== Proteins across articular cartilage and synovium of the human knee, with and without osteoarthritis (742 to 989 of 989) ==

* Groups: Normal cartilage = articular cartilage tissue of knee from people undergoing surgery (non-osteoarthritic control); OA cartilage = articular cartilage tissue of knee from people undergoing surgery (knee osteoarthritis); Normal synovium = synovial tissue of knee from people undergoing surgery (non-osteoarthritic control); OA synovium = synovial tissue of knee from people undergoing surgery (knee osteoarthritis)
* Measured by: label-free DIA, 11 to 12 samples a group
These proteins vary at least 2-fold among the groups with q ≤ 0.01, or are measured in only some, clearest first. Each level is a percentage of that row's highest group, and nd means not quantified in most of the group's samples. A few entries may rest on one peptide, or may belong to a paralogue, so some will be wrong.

gene	accession	Normal cartilage	OA cartilage	Normal synovium	OA synovium
HCK	P08631	48	53	68	100
RPS23	P62266	47	44	75	100
NCF1	P14598	48	55	85	100
C1GALT1	Q9NS00	32	49	49	100
SOD2	P04179	52	31	67	100
PDLIM7	Q9NR12	61	63	100	49
AP1G2	O75843	57	43	72	100
NRP1	O14786	100	71	64	48
TIMMDC1	Q9NPL8	49	71	81	100
PTMS	P20962	82	100	47	38
FOXC1	Q12948	100	84	36	39
SPTB	P11277	80	100	30	29
AIF1	P55008	47	42	47	100
VSIR	Q9H7M9	48	44	58	100
IGHV3-30/IGHV3-30-5	P01768	88	100	59	33
GP1BA	P07359	73	100	34	41
IGFBP6	P24592	100	90	63	33
HAS1	Q92839	30	43	69	100
ATP5MC1/ATP5MC2/ATP5MC3	P05496	100	64	42	35
MATN4	O95460	100	86	31	nd
C1S	P09871	100	62	51	37
CHPF2	Q9P2E5	59	100	47	41
HLA-DPB1	P04440	50	37	43	100
CPNE2	Q96FN4	87	100	72	49
SLC39A14	Q15043	95	100	35	54
IGLC3	P0DOY3	93	100	73	36
CBX3	Q13185	48	45	74	100
HIF1AN	Q9NWT6	100	nd	44	45
CLSTN1	O94985	100	71	57	37
NHERF1	O14745	48	39	50	100
CNOT11	Q9UKZ1	100	86	84	50
TIMP1	P01033	100	66	42	53
LNPK	Q9C0E8	64	52	100	46
RIDA	P52758	100	89	47	32
NFIB	O00712	49	53	100	74
SMYD2	Q9NRG4	100	nd	64	36
FHL1	Q13642	42	40	100	71
SELENOF	O60613	41	43	69	100
SLC43A2	Q8N370	46	47	67	100
CDV3	Q9UKY7	100	91	48	41
CPE	P16870	94	100	56	45
IGHV1-2	P23083	100	89	57	35
IGSF3	O75054	100	76	58	41
LRRC25	Q8N386	45	46	80	100
CTTN	Q14247	92	100	79	45
IFITM2	Q01629	100	75	37	53
ABCB9	Q9NP78	35	100	nd	nd
HABP2	Q14520	95	100	70	43
HTRA3	P83110	100	63	38	33
ADD1	P35611	53	50	100	63
CDH13	P55290	79	45	100	42
VSIG4	Q9Y279	42	42	79	100
MXRA7	P84157	64	72	100	43
SEC11A	P67812	50	57	85	100
NUCB2	P80303	100	81	46	74
RPL32	P62910	100	97	44	50
TGFBI	Q15582	91	100	56	34
FMO3	P31513	100	78	39	54
KDELR1	P24390	52	49	84	100
RABAC1	Q9UI14	75	100	35	66
XYLT1	Q86Y38	100	82	43	41
ARR3	P36575	42	49	86	100
LPXN	O60711	63	45	61	100
ACKR1	Q16570	41	52	100	100
IGHV4-30-2	A0A087WSY4	84	100	33	nd
BOK	Q9UMX3	80	100	49	38
TPPP3	Q9BW30	46	43	100	82
ADD2	P35612	100	95	54	38
PFDN5	Q99471	100	82	83	47
NTRK2	Q16620	92	100	71	36
CLTC	Q00610	50	54	94	100
IGLV6-57	P01721	98	100	74	40
SLC23A2	Q9UGH3	68	100	46	56
PLEC	Q15149	50	50	100	97
SLC66A3	Q8N755	50	52	93	100
SLC16A7	O60669	69	100	69	38
CRISPLD1	Q9H336	100	76	35	38
MYL9	P24844	42	46	100	67
PRDX2	P32119	94	100	42	45
THSD4	Q6ZMP0	86	100	66	41
SEMA3B	Q13214	85	100	40	nd
CNPY2	Q9Y2B0	43	51	34	100
DYNLL2	Q96FJ2	48	60	78	100
SIL1	Q9H173	73	100	45	52
NFYA	P23511	100	58	nd	46
CASP3	P42574	50	45	57	100
ATOX1	O00244	57	44	72	100
FCN2	Q15485	78	100	72	42
EHHADH	Q08426	90	100	61	41
NPM1	P06748	48	61	82	100
EPB41	P11171	86	100	36	36
PRG2	P13727	91	100	36	37
CHST14	Q8NCH0	100	87	48	48
BAG3	O95817	79	74	100	45
A1BG	P04217	89	100	57	38
ERH	P84090	61	47	100	88
CD63	P08962	100	82	50	49
PIGR	P01833	100	79	62	37
ANGPTL5	Q86XS5	95	100	75	42
PYGL	P06737	100	95	54	37
HMGN2	P05204	100	84	49	nd
EXT1	Q16394	nd	100	52	42
TNFAIP8	O95379	49	58	67	100
FLNB	O75369	100	81	47	48
B3GNT9	Q6UX72	73	100	41	53
SELENOM	Q8WWX9	49	52	82	100
ZC3H4	Q9UPT8	100	87	68	45
DNAJB6	O75190	86	100	62	47
PLEKHF1	Q96S99	48	69	100	85
CIRBP	Q14011	100	44	40	44
HLA-DRB1	P01911	42	42	90	100
C1GALT1C1	Q96EU7	56	61	42	100
SLC5A3	P53794	75	100	39	45
SLC16A1	P53985	69	100	51	42
ARL6IP5	O75915	49	57	100	95
SLIT2	O94813	100	98	58	41
CMKLR1	Q99788	44	43	63	100
U2AF1	Q01081	41	51	69	100
GUSB	P08236	84	100	86	43
CLDN5	O00501	47	58	100	41
SELENBP1	Q13228	100	86	60	45
COL15A1	P39059	92	100	83	40
ADIPOQ	Q15848	99	80	100	47
PPFIA2	O75334	100	90	nd	41
CSGALNACT1	Q8TDX6	82	100	44	57
FTH1	P02794	73	100	41	42
CRIP2	P52943	100	80	74	49
CERCAM	Q5T4B2	88	100	54	44
NOTCH3	Q9UM47	89	100	72	47
MNDA	P41218	45	49	59	100
TUB	P50607	39	nd	100	99
CTSS	P25774	45	45	73	100
MINDY1	Q8N5J2	100	82	89	42
C1R	P00736	100	72	63	45
IGKV1-37/IGKV1D-37	A0A075B6S9	100	79	56	41
SCYL3	Q8IZE3	100	72	67	43
MAP4	P27816	100	92	90	47
KANK3	Q6NY19	94	100	96	47
RPS27L	Q71UM5	59	45	72	100
ENO1	P06733	100	69	46	61
RAB6C	Q9H0N0	100	79	62	46
PALLD	Q8WX93	48	58	100	68
FCN3	O75636	98	100	63	40
NOVA1	P51513	47	49	100	73
MAVS	Q7Z434	100	80	93	49
SEPTIN11	Q9NVA2	100	85	66	49
SEC61G	P60059	61	48	74	100
NDUFB1	O75438	66	43	100	82
EIF4H	Q15056	94	100	46	48
KRTCAP2	Q8N6L1	54	45	77	100
MSMO1	Q15800	84	100	65	46
CADM3	Q8N126	50	54	73	100
LHFPL6	Q9Y693	100	93	65	43
NOMO3/NOMO2	P69849	100	80	51	48
PPIC	P45877	92	100	58	42
GALNT5	Q7Z7M9	82	100	44	60
NPR3	P17342	100	95	47	44
DHPS	P49366	100	nd	41	41
MSRB3	Q8IXL7	100	62	66	42
CTSH	P09668	47	47	64	100
NHEJ1	Q9H9Q4	99	nd	100	49
STK16	O75716	67	100	74	47
AKT1S1	Q96B36	100	94	87	49
CHPF	Q8IZ52	100	98	45	56
MYADM	Q96S97	58	45	100	59
CCDC92	Q53HC0	85	100	73	42
SERPINI1	Q99574	92	100	56	47
EHBP1	Q8NDI1	92	100	74	46
TTPAL	Q9BTX7	58	100	44	42
VWA1	Q6PCB0	86	100	67	44
KGD4	P82909	100	85	77	49
AHNAK	Q09666	59	60	100	42
BCL2	P10415	100	83	60	46
ARG1	P05089	100	90	48	50
NGFR	P08138	100	80	71	47
CAPG	P40121	58	49	70	100
OSMR	Q99650	69	100	nd	45
NOP58	Q9Y2X3	52	50	83	100
MTMR11	A4FU01	48	50	59	100
IGHV3-38-3	P0DTE1	100	97	76	44
ADAMTSL3	P82987	100	75	61	44
COA6	Q5JTJ3	100	nd	nd	48
FGL2	Q14314	67	49	100	89
F13A1	P00488	48	63	100	64
ITGA2B	P08514	84	100	50	44
SLC25A15	Q9Y619	100	84	50	60
STXBP1	P61764	100	84	80	48
FGF2	P09038	99	100	86	45
SERPINC1	P01008	100	86	86	49
ASS1	P00966	100	94	56	49
ATP9A	O75110	94	100	69	47
PACSIN3	Q9UKS6	100	98	77	49
CCN2	P29279	100	75	56	47
BSG	P35613	91	100	61	46
TNNC2	P02585	100	54	50	53
C2CD2	Q9Y426	100	80	54	45
ALYREF	Q86V81	88	100	46	64
EFEMP2	O95967	81	100	59	47
MPDZ	O75970	100	nd	63	46
PMP2	P02689	46	nd	88	100
ANXA5	P08758	47	49	98	100
PDE2A	O00408	62	67	100	49
PALM2AKAP2	Q9Y2D5	100	79	72	50
TPM2	P07951	50	48	100	77
SNAP47	Q5SQN1	nd	nd	100	47
TFRC	P02786	89	100	65	49
RPS12	P25398	64	50	79	100
CD44	P16070	48	53	100	81
SEMA3C	Q99985	72	100	60	48
COX7A2L	O14548	100	nd	49	67
CSF1	P09603	94	100	48	51
SSPN	Q14714	83	100	94	50
MGAT5	Q09328	85	100	52	50
PODNL1	Q6PEZ8	100	68	nd	nd
H3C15	Q71DI3	nd	nd	51	100
KCNJ8	Q15842	nd	nd	100	52
C1QTNF4	Q9BXJ3	100	55	nd	nd
COL9A2	Q14055	66	100	nd	nd
MEPE	Q9NQ76	100	56	nd	nd
SEMA3D	O95025	44	100	nd	nd
SMPD3	Q9NY59	100	65	nd	nd
LGI4	Q8N135	100	65	nd	nd
CHST6	Q9GZX3	100	74	nd	nd
LAG3	P18627	61	100	nd	nd
GDF5	P43026	64	100	nd	nd
IL17B	Q9UHF5	100	70	nd	nd
WIF1	Q9Y5W5	100	77	nd	nd
CHADL	Q6NUI6	100	77	nd	nd
FGF1	P05230	82	100	nd	nd
NPTX2	P47972	70	100	nd	nd
CPAMD8	Q8IZJ3	82	100	nd	nd
C1QTNF8	P60827	100	82	nd	nd
IGF1	P05019	100	83	nd	nd
CCNH	P51946	nd	nd	88	100
FHL5	Q5TD97	nd	nd	100	88
ANO5	Q75V66	88	100	nd	nd
MMP13	P45452	94	100	nd	nd
C17orf58	Q2M2W7	97	100	nd	nd
IFITM5	A6NNB3	96	100	nd	nd
GREM1	O60565	100	97	nd	nd
CHRDL2	Q6WN34	98	100	nd	nd
NFAM1	Q8NET5	nd	nd	99	100
SLC2A12	Q8TD20	nd	nd	nd	100
PIGBOS1	A0A0B4J2F0	nd	nd	nd	100
MYPN	Q86TC9	nd	nd	nd	100
SAMSN1	Q9NSI8	nd	nd	nd	100
USP1	O94782	nd	nd	nd	100
MYH3	P11055	100	nd	nd	nd